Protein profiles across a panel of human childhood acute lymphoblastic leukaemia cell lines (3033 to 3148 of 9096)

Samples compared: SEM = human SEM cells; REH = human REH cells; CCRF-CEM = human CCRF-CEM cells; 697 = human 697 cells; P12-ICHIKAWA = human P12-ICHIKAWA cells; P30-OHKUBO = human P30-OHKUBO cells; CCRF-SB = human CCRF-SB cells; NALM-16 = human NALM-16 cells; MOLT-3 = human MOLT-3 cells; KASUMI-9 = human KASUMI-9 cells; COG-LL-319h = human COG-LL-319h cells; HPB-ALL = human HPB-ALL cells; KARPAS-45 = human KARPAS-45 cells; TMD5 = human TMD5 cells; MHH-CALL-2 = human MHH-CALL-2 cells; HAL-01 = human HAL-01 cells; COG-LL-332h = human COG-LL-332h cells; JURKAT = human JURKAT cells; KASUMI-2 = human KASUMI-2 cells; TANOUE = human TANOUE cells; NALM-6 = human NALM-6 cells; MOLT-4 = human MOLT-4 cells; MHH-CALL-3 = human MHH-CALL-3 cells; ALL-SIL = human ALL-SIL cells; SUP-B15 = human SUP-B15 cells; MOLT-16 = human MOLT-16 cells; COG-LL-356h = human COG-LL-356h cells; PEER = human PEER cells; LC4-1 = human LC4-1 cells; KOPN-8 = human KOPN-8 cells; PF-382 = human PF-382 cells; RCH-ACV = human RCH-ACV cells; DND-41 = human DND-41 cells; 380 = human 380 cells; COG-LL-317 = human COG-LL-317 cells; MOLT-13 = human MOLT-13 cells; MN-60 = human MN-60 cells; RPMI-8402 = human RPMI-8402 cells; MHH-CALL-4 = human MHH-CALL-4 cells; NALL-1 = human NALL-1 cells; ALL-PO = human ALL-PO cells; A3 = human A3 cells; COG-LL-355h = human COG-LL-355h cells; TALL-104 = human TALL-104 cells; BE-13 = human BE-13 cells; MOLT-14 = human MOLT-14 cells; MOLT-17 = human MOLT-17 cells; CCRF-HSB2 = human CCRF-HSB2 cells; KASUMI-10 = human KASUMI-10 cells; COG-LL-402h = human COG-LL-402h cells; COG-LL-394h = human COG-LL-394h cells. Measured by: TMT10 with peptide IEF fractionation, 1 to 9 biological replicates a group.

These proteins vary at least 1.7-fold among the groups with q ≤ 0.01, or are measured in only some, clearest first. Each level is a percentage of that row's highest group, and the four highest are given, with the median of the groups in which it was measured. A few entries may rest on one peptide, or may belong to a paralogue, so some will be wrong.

{"symbol": "SLFN11", "name": "Schlafen family member 11", "levels": "TANOUE (100), COG-LL-394h (99), HAL-01 (98), MOLT-14 (94), median of 51 (75)"}
{"symbol": "GET4", "name": "Golgi to ER traffic protein 4 homolog", "levels": "PEER (100), TANOUE (81), BE-13 (78), A3 (70), median of 51 (53)"}
{"symbol": "TBC1D13", "name": "TBC1 domain family member 13", "levels": "KASUMI-10 (100), COG-LL-394h (62), TMD5 (60), MHH-CALL-3 (59), median of 51 (44)"}
{"symbol": "KDSR", "name": "3-ketodihydrosphingosine reductase", "levels": "MHH-CALL-2 (100), COG-LL-394h (99), NALM-16 (82), NALL-1 (72), median of 51 (47)"}
{"symbol": "KAT6A", "name": "Histone acetyltransferase KAT6A", "levels": "RCH-ACV (100), COG-LL-394h (97), MOLT-3 (94), HPB-ALL (93), median of 51 (78)"}
{"symbol": "FAM117B", "name": "Protein FAM117B", "levels": "DND-41 (100), JURKAT (90), MOLT-13 (87), PF-382 (84), median of 51 (54)"}
{"symbol": "PTGS1", "name": "Prostaglandin G/H synthase 1", "levels": "COG-LL-355h (100), COG-LL-394h (56), TMD5 (52), KASUMI-10 (46), median of 51 (20)"}
{"symbol": "SEC63", "name": "Translocation protein SEC63 homolog", "levels": "ALL-PO (100), SUP-B15 (88), ALL-SIL (87), NALL-1 (83), median of 51 (62)"}
{"symbol": "ATP11B", "name": "Phospholipid-transporting ATPase IF", "levels": "TALL-104 (100), MOLT-16 (58), P12-ICHIKAWA (57), CCRF-CEM (55), median of 51 (39)"}
{"symbol": "ISOC1", "name": "Isochorismatase domain-containing protein 1", "levels": "DND-41 (100), HPB-ALL (93), TANOUE (88), SEM (81), median of 51 (65)"}
{"symbol": "PTGER4", "name": "Prostaglandin E2 receptor EP4 subtype", "levels": "KASUMI-9 (100), MOLT-16 (75), P30-OHKUBO (65), TMD5 (64), median of 51 (32)"}
{"symbol": "ATP8B4", "name": "Probable phospholipid-transporting ATPase IM", "levels": "TALL-104 (100), SEM (97), KASUMI-10 (39), KOPN-8 (29), median of 50 (11)"}
{"symbol": "ATP6V1E1", "name": "V-type proton ATPase subunit E 1", "levels": "TALL-104 (100), KASUMI-10 (97), COG-LL-394h (97), COG-LL-355h (79), median of 51 (66)"}
{"symbol": "ARFGAP3", "name": "ADP-ribosylation factor GTPase-activating protein 3", "levels": "BE-13 (100), PEER (82), MOLT-16 (81), P12-ICHIKAWA (74), median of 51 (49)"}
{"symbol": "SLC7A5", "name": "Large neutral amino acids transporter small subunit 1", "levels": "SUP-B15 (100), TANOUE (59), MHH-CALL-4 (57), A3 (51), median of 51 (29)"}
{"symbol": "ARHGAP29", "name": "Rho GTPase-activating protein 29", "levels": "CCRF-CEM (100), NALM-16 (91), BE-13 (86), MOLT-3 (50), median of 51 (18)"}
{"symbol": "ZBTB41", "name": "Zinc finger and BTB domain-containing protein 41", "levels": "MN-60 (100), KARPAS-45 (96), COG-LL-319h (87), SUP-B15 (85), median of 51 (63)"}
{"symbol": "ASF1A", "name": "Histone chaperone ASF1A", "levels": "KARPAS-45 (100), MOLT-4 (97), JURKAT (94), PEER (92), median of 51 (58)"}
{"symbol": "PSTPIP1", "name": "Proline-serine-threonine phosphatase-interacting protein 1", "levels": "TALL-104 (100), COG-LL-332h (27), COG-LL-317 (21), MOLT-16 (20), median of 37 (5)"}
{"symbol": "HEATR3", "name": "HEAT repeat-containing protein 3", "levels": "ALL-SIL (100), MOLT-17 (93), KARPAS-45 (92), A3 (85), median of 51 (52)"}
{"symbol": "TXNRD2", "name": "thioredoxin reductase 2", "levels": "COG-LL-394h (100), MHH-CALL-4 (84), TMD5 (83), KASUMI-10 (77), median of 51 (44)"}
{"symbol": "ASAP3", "name": "Arf-GAP with SH3 domain, ANK repeat and PH domain-containing protein 3", "levels": "MN-60 (100), NALM-6 (59), NALM-16 (54), MHH-CALL-2 (44), median of 48 (18)"}
{"symbol": "PEG10", "name": "paternally expressed 10", "levels": "MN-60 (100), MOLT-14 (92), P12-ICHIKAWA (90), 380 (83), median of 51 (24)"}
{"symbol": "ANKRD63", "name": "Ankyrin repeat domain-containing protein 63", "levels": "REH (100), MHH-CALL-2 (81), CCRF-HSB2 (74), NALL-1 (70), median of 51 (29)"}
{"symbol": "SLC25A25", "name": "Mitochondrial adenyl nucleotide antiporter SLC25A25", "levels": "MHH-CALL-4 (100), COG-LL-394h (79), JURKAT (69), TMD5 (68), median of 51 (49)"}
{"symbol": "WDR35", "name": "WD repeat-containing protein 35", "levels": "MOLT-14 (100), LC4-1 (99), JURKAT (74), PF-382 (72), median of 51 (26)"}
{"symbol": "BPGM", "name": "Bisphosphoglycerate mutase", "levels": "KASUMI-2 (100), COG-LL-402h (81), HPB-ALL (77), RCH-ACV (68), median of 51 (48)"}
{"symbol": "LENG9", "name": "Leukocyte receptor cluster member 9", "levels": "NALM-6 (100), KASUMI-10 (99), RCH-ACV (96), ALL-PO (87), median of 47 (26)"}
{"symbol": "DIS3", "name": "Exosome complex exonuclease RRP44", "levels": "MN-60 (100), TANOUE (98), COG-LL-356h (63), CCRF-SB (63), median of 51 (50)"}
{"symbol": "PRICKLE1", "name": "Prickle-like protein 1", "levels": "MN-60 (100), SEM (54), P30-OHKUBO (49), COG-LL-402h (48), median of 40 (24)"}
{"symbol": "YKT6", "name": "Synaptobrevin homolog YKT6", "levels": "PEER (100), KARPAS-45 (97), TANOUE (94), MOLT-4 (79), median of 51 (66)"}
{"symbol": "TNFAIP8L2", "name": "Tumor necrosis factor alpha-induced protein 8-like protein 2", "levels": "TALL-104 (100), KASUMI-10 (58), TMD5 (57), COG-LL-355h (44), median of 51 (27)"}
{"symbol": "FMO4", "name": "Dimethylaniline monooxygenase [N-oxide-forming] 4", "levels": "KASUMI-9 (100), LC4-1 (96), MN-60 (89), TMD5 (84), median of 50 (26)"}
{"symbol": "SERPINI1", "name": "Neuroserpin", "levels": "LC4-1 (100), P30-OHKUBO (48), NALM-16 (28), HPB-ALL (17), median of 49 (8)"}
{"symbol": "ASAP1", "name": "ArfGAP with SH3 domain, ankyrin repeat and PH domain 1", "levels": "TALL-104 (100), COG-LL-394h (92), TMD5 (85), RCH-ACV (75), median of 51 (53)"}
{"symbol": "NIPAL2", "name": "NIPA-like protein 2", "levels": "TANOUE (100), COG-LL-356h (95), SUP-B15 (79), HPB-ALL (77), median of 48 (24)"}
{"symbol": "ARL8B", "name": "ADP-ribosylation factor-like protein 8B", "levels": "COG-LL-355h (100), TMD5 (91), KASUMI-10 (86), TALL-104 (81), median of 51 (47)"}
{"symbol": "RASSF8", "name": "Ras association domain-containing protein 8", "levels": "MOLT-17 (100), COG-LL-332h (38), MHH-CALL-4 (37), MHH-CALL-2 (33), median of 48 (15)"}
{"symbol": "ANKRD27", "name": "Ankyrin repeat domain-containing protein 27", "levels": "PEER (100), BE-13 (79), ALL-PO (73), MOLT-16 (72), median of 51 (49)"}
{"symbol": "PLXNA3", "name": "Plexin-A3", "levels": "ALL-PO (100), SEM (77), KASUMI-10 (61), KASUMI-2 (61), median of 51 (42)"}
{"symbol": "AC005324.4", "name": "novel transcript", "levels": "JURKAT (100), RPMI-8402 (92), MOLT-4 (88), HPB-ALL (87), median of 51 (58)"}
{"symbol": "COG2", "name": "Conserved oligomeric Golgi complex subunit 2", "levels": "TANOUE (100), MN-60 (76), ALL-PO (74), COG-LL-402h (70), median of 51 (53)"}
{"symbol": "GRAMD1B", "name": "GRAM domain containing 1B", "levels": "COG-LL-355h (100), TALL-104 (76), COG-LL-319h (68), MHH-CALL-3 (67), median of 51 (41)"}
{"symbol": "PITPNA", "name": "Phosphatidylinositol transfer protein alpha isoform", "levels": "COG-LL-394h (100), TALL-104 (86), MHH-CALL-4 (75), KOPN-8 (71), median of 51 (55)"}
{"symbol": "PHC2", "name": "Polyhomeotic-like protein 2", "levels": "KASUMI-9 (100), ALL-PO (99), 697 (94), NALL-1 (90), median of 51 (66)"}
{"symbol": "EPS15L1", "name": "epidermal growth factor receptor pathway substrate 15 like 1", "levels": "MOLT-16 (100), KARPAS-45 (93), RPMI-8402 (86), MOLT-17 (74), median of 51 (51)"}
{"symbol": "SRBD1", "name": "S1 RNA-binding domain-containing protein 1", "levels": "COG-LL-317 (100), COG-LL-356h (95), MOLT-4 (93), KARPAS-45 (85), median of 51 (70)"}
{"symbol": "AGMAT", "name": "Guanidino acid hydrolase, mitochondrial", "levels": "NALM-16 (100), CCRF-SB (70), LC4-1 (69), COG-LL-356h (68), median of 42 (12)"}
{"symbol": "CDC42EP4", "name": "Cdc42 effector protein 4", "levels": "CCRF-SB (100), RPMI-8402 (74), COG-LL-356h (67), HAL-01 (67), median of 51 (24)"}
{"symbol": "RAB11FIP4", "name": "Rab11 family-interacting protein 4", "levels": "MOLT-16 (100), COG-LL-402h (84), CCRF-SB (73), RCH-ACV (72), median of 51 (39)"}
{"symbol": "RNF25", "name": "E3 ubiquitin-protein ligase RNF25", "levels": "A3 (100), JURKAT (48), MOLT-16 (45), KOPN-8 (45), median of 51 (38)"}
{"symbol": "CRACR2A", "name": "EF-hand calcium-binding domain-containing protein 4B", "levels": "TALL-104 (100), SEM (73), KASUMI-10 (73), ALL-PO (70), median of 51 (48)"}
{"symbol": "PRXL2B", "name": "peroxiredoxin like 2B", "levels": "MOLT-13 (100), TALL-104 (99), MOLT-4 (82), PEER (63), median of 51 (42)"}
{"symbol": "DENND4B", "name": "DENN domain-containing protein 4B", "levels": "COG-LL-355h (100), MHH-CALL-4 (79), TALL-104 (79), MN-60 (78), median of 51 (51)"}
{"symbol": "RASGRP3", "name": "Ras guanyl-releasing protein 3", "levels": "MN-60 (100), COG-LL-356h (66), CCRF-SB (63), COG-LL-355h (21), median of 27 (10)"}
{"symbol": "MTHFR", "name": "Methylenetetrahydrofolate reductase (NADPH)", "levels": "MN-60 (100), TMD5 (77), COG-LL-394h (63), KASUMI-10 (58), median of 51 (44)"}
{"symbol": "SLC12A2", "name": "Solute carrier family 12 member 2", "levels": "COG-LL-355h (100), NALM-16 (88), 697 (80), COG-LL-356h (74), median of 51 (51)"}
{"symbol": "PPIP5K1", "name": "Inositol hexakisphosphate and diphosphoinositol-pentakisphosphate kinase 1", "levels": "COG-LL-355h (100), LC4-1 (95), COG-LL-394h (93), KOPN-8 (90), median of 51 (62)"}
{"symbol": "DUS4L-BCAP29", "name": "DUS4L-BCAP29 readthrough", "levels": "TALL-104 (100), COG-LL-394h (86), PEER (70), BE-13 (68), median of 51 (47)"}
{"symbol": "EHBP1", "name": "EH domain-binding protein 1", "levels": "SUP-B15 (100), NALL-1 (92), NALM-6 (92), CCRF-SB (87), median of 51 (59)"}
{"symbol": "SLC25A43", "name": "Solute carrier family 25 member 43", "levels": "ALL-PO (100), KASUMI-10 (77), MN-60 (59), SEM (48), median of 31 (26)"}
{"symbol": "ACACB", "name": "Acetyl-CoA carboxylase 2", "levels": "KARPAS-45 (100), MOLT-14 (93), MOLT-3 (88), MOLT-17 (82), median of 51 (38)"}
{"symbol": "TTK", "name": "Dual specificity protein kinase TTK", "levels": "HPB-ALL (100), CCRF-CEM (90), COG-LL-317 (89), KARPAS-45 (88), median of 51 (49)"}
{"symbol": "UCHL1", "name": "Ubiquitin carboxyl-terminal hydrolase isozyme L1", "levels": "MN-60 (100), 697 (87), RCH-ACV (81), MOLT-14 (71), median of 51 (9)"}
{"symbol": "LDLR", "name": "Low-density lipoprotein receptor", "levels": "BE-13 (100), ALL-SIL (86), HPB-ALL (81), KARPAS-45 (77), median of 51 (41)"}
{"symbol": "QPRT", "name": "Nicotinate-nucleotide pyrophosphorylase [carboxylating]", "levels": "COG-LL-394h (100), KASUMI-10 (77), LC4-1 (58), ALL-PO (54), median of 51 (27)"}
{"symbol": "DLST", "name": "Dihydrolipoyllysine-residue succinyltransferase component of 2-oxoglutarate dehydrogenase complex, mitochondrial", "levels": "COG-LL-355h (100), TANOUE (96), NALM-16 (95), TALL-104 (93), median of 51 (61)"}
{"symbol": "NADSYN1", "name": "Glutamine-dependent NAD(+) synthetase", "levels": "KASUMI-10 (100), MHH-CALL-4 (80), SUP-B15 (77), COG-LL-394h (76), median of 51 (59)"}
{"symbol": "ASPSCR1", "name": "Tether containing UBX domain for GLUT4", "levels": "TANOUE (100), 380 (88), NALL-1 (82), ALL-SIL (80), median of 51 (51)"}
{"symbol": "LRRC1", "name": "Leucine-rich repeat-containing protein 1", "levels": "KASUMI-2 (100), 697 (93), COG-LL-402h (92), JURKAT (91), median of 51 (50)"}
{"symbol": "CCDC149", "name": "Coiled-coil domain-containing protein 149", "levels": "697 (100), COG-LL-402h (92), COG-LL-319h (77), RCH-ACV (38), median of 32 (7)"}
{"symbol": "NR2F6", "name": "Nuclear receptor subfamily 2 group F member 6", "levels": "COG-LL-402h (100), SEM (77), P30-OHKUBO (76), 380 (62), median of 51 (39)"}
{"symbol": "KLF12", "name": "Krueppel-like factor 12", "levels": "DND-41 (100), MOLT-14 (85), PF-382 (75), 697 (64), median of 51 (47)"}
{"symbol": "OSBPL8", "name": "Oxysterol-binding protein-related protein 8", "levels": "TALL-104 (100), COG-LL-317 (93), MOLT-13 (91), P12-ICHIKAWA (86), median of 51 (64)"}
{"symbol": "ELOA", "name": "elongin A", "levels": "COG-LL-356h (100), CCRF-SB (94), TANOUE (90), JURKAT (89), median of 51 (71)"}
{"symbol": "SIL1", "name": "Nucleotide exchange factor SIL1", "levels": "CCRF-SB (100), COG-LL-356h (70), BE-13 (68), COG-LL-332h (61), median of 51 (38)"}
{"symbol": "FKBP11", "name": "FKBP prolyl isomerase 11", "levels": "TANOUE (100), 697 (87), ALL-PO (83), NALM-6 (76), median of 46 (30)"}
{"symbol": "SMOX", "name": "Spermine oxidase", "levels": "PEER (100), RPMI-8402 (83), BE-13 (76), MOLT-4 (55), median of 44 (15)"}
{"symbol": "PLBD2", "name": "Putative phospholipase B-like 2", "levels": "COG-LL-355h (100), A3 (87), CCRF-HSB2 (79), REH (70), median of 51 (46)"}
{"symbol": "GDPD1", "name": "Lysophospholipase D GDPD1", "levels": "MOLT-13 (100), KARPAS-45 (95), MOLT-14 (94), ALL-PO (83), median of 51 (51)"}
{"symbol": "STAT3", "name": "Signal transducer and activator of transcription 3", "levels": "BE-13 (100), PEER (85), RPMI-8402 (64), P12-ICHIKAWA (59), median of 51 (28)"}
{"symbol": "ACYP1", "name": "Acylphosphatase-1", "levels": "MOLT-3 (100), NALL-1 (83), BE-13 (80), KARPAS-45 (80), median of 51 (55)"}
{"symbol": "CXXC5", "name": "CXXC-type zinc finger protein 5", "levels": "CCRF-HSB2 (100), COG-LL-319h (73), MOLT-13 (67), SEM (64), median of 51 (37)"}
{"symbol": "CA2", "name": "Carbonic anhydrase 2", "levels": "SEM (100), COG-LL-355h (89), REH (77), COG-LL-356h (73), median of 51 (15)"}
{"symbol": "LRRC58", "name": "Leucine-rich repeat-containing protein 58", "levels": "MOLT-3 (100), COG-LL-317 (95), PF-382 (94), P12-ICHIKAWA (93), median of 51 (60)"}
{"symbol": "SARDH", "name": "Sarcosine dehydrogenase, mitochondrial", "levels": "KARPAS-45 (100), KASUMI-10 (88), ALL-SIL (73), MOLT-13 (54), median of 51 (24)"}
{"symbol": "BCAP31", "name": "B-cell receptor-associated protein 31", "levels": "NALL-1 (100), KASUMI-10 (71), COG-LL-394h (66), ALL-PO (62), median of 51 (44)"}
{"symbol": "GUK1", "name": "Guanylate kinase", "levels": "COG-LL-317 (100), KARPAS-45 (99), TALL-104 (90), MOLT-13 (89), median of 51 (52)"}
{"symbol": "MAGED2", "name": "Melanoma-associated antigen D2", "levels": "BE-13 (100), COG-LL-332h (94), P12-ICHIKAWA (89), RPMI-8402 (88), median of 51 (56)"}
{"symbol": "RNF141", "name": "ring finger protein 141", "levels": "COG-LL-355h (100), REH (77), MHH-CALL-4 (70), COG-LL-317 (55), median of 51 (38)"}
{"symbol": "SOGA3", "name": "SOGA family member 3", "levels": "PF-382 (100), CCRF-HSB2 (71), MOLT-4 (70), MOLT-13 (56), median of 51 (13)"}
{"symbol": "AMDHD2", "name": "N-acetylglucosamine-6-phosphate deacetylase", "levels": "TALL-104 (100), COG-LL-394h (94), NALM-16 (90), COG-LL-355h (79), median of 51 (47)"}
{"symbol": "AMN1", "name": "Protein AMN1 homolog", "levels": "TANOUE (100), BE-13 (92), PF-382 (91), KOPN-8 (85), median of 51 (54)"}
{"symbol": "MMS22L", "name": "Protein MMS22-like", "levels": "ALL-SIL (100), HPB-ALL (89), P12-ICHIKAWA (79), MOLT-14 (78), median of 51 (62)"}
{"symbol": "XPNPEP3", "name": "Xaa-Pro aminopeptidase 3", "levels": "MN-60 (100), COG-LL-356h (79), MOLT-13 (78), KARPAS-45 (77), median of 51 (51)"}
{"symbol": "GSK3B", "name": "Glycogen synthase kinase-3 beta", "levels": "COG-LL-332h (100), COG-LL-317 (94), PF-382 (87), JURKAT (83), median of 51 (59)"}
{"symbol": "NMRK1", "name": "Nicotinamide riboside kinase 1", "levels": "TALL-104 (100), CCRF-CEM (57), SUP-B15 (57), COG-LL-355h (55), median of 51 (32)"}
{"symbol": "RETSAT", "name": "All-trans-retinol 13,14-reductase", "levels": "TALL-104 (100), MOLT-16 (70), KASUMI-10 (69), PEER (66), median of 51 (43)"}
{"symbol": "DACT1", "name": "Dapper homolog 1", "levels": "380 (100), COG-LL-319h (99), MHH-CALL-3 (74), 697 (68), median of 44 (15)"}
{"symbol": "UMAD1", "name": "UBAP1-MVB12-associated (UMA)-domain containing protein 1", "levels": "TANOUE (100), KARPAS-45 (96), TMD5 (92), PEER (88), median of 51 (52)"}
{"symbol": "TLR10", "name": "Toll-like receptor 10", "levels": "COG-LL-356h (100), CCRF-SB (78), KASUMI-9 (59), MN-60 (59), median of 45 (18)"}
{"symbol": "IFRD1", "name": "Interferon-related developmental regulator 1", "levels": "MN-60 (100), TANOUE (86), HPB-ALL (52), LC4-1 (44), median of 51 (23)"}
{"symbol": "UHRF1", "name": "ubiquitin like with PHD and ring finger domains 1", "levels": "REH (100), SUP-B15 (96), 380 (95), COG-LL-319h (84), median of 51 (55)"}
{"symbol": "RSAD1", "name": "Radical S-adenosyl methionine domain-containing protein 1, mitochondrial", "levels": "A3 (100), JURKAT (70), MOLT-4 (69), 697 (58), median of 51 (37)"}
{"symbol": "LPCAT3", "name": "Lysophospholipid acyltransferase 5", "levels": "COG-LL-394h (100), COG-LL-355h (84), BE-13 (81), TALL-104 (61), median of 51 (38)"}
{"symbol": "GOLGA8N", "name": "golgin A8 family member N", "levels": "TALL-104 (100), KASUMI-10 (95), PEER (60), KOPN-8 (58), median of 42 (9)"}
{"symbol": "CRLF3", "name": "Cytokine receptor-like factor 3", "levels": "TALL-104 (100), COG-LL-355h (88), COG-LL-394h (74), NALL-1 (69), median of 51 (51)"}
{"symbol": "DICER1", "name": "Endoribonuclease Dicer", "levels": "P12-ICHIKAWA (100), MOLT-13 (92), PEER (89), BE-13 (89), median of 51 (57)"}
{"symbol": "URGCP", "name": "Up-regulator of cell proliferation", "levels": "PEER (100), JURKAT (88), BE-13 (78), KARPAS-45 (76), median of 51 (57)"}
{"symbol": "HSPD1", "name": "60 kDa heat shock protein, mitochondrial", "levels": "MN-60 (100), TANOUE (89), COG-LL-356h (83), 697 (81), median of 51 (62)"}
{"symbol": "HMBS", "name": "Porphobilinogen deaminase", "levels": "A3 (100), PEER (94), KARPAS-45 (94), TANOUE (89), median of 51 (57)"}
{"symbol": "CNOT8", "name": "CCR4-NOT transcription complex subunit 8", "levels": "COG-LL-394h (100), MOLT-13 (94), COG-LL-317 (93), KASUMI-2 (92), median of 51 (74)"}
{"symbol": "SNX16", "name": "Sorting nexin-16", "levels": "SUP-B15 (100), MOLT-3 (62), COG-LL-394h (58), A3 (56), median of 51 (41)"}
{"symbol": "SHC1", "name": "SHC-transforming protein 1", "levels": "TANOUE (100), SUP-B15 (93), COG-LL-394h (90), RCH-ACV (88), median of 51 (63)"}
{"symbol": "SDF2", "name": "Stromal cell-derived factor 2", "levels": "KASUMI-10 (100), TALL-104 (96), COG-LL-355h (79), COG-LL-402h (75), median of 51 (60)"}
{"symbol": "ZNF597", "name": "Zinc finger protein 597", "levels": "HAL-01 (100), LC4-1 (92), COG-LL-402h (85), KASUMI-9 (79), median of 51 (54)"}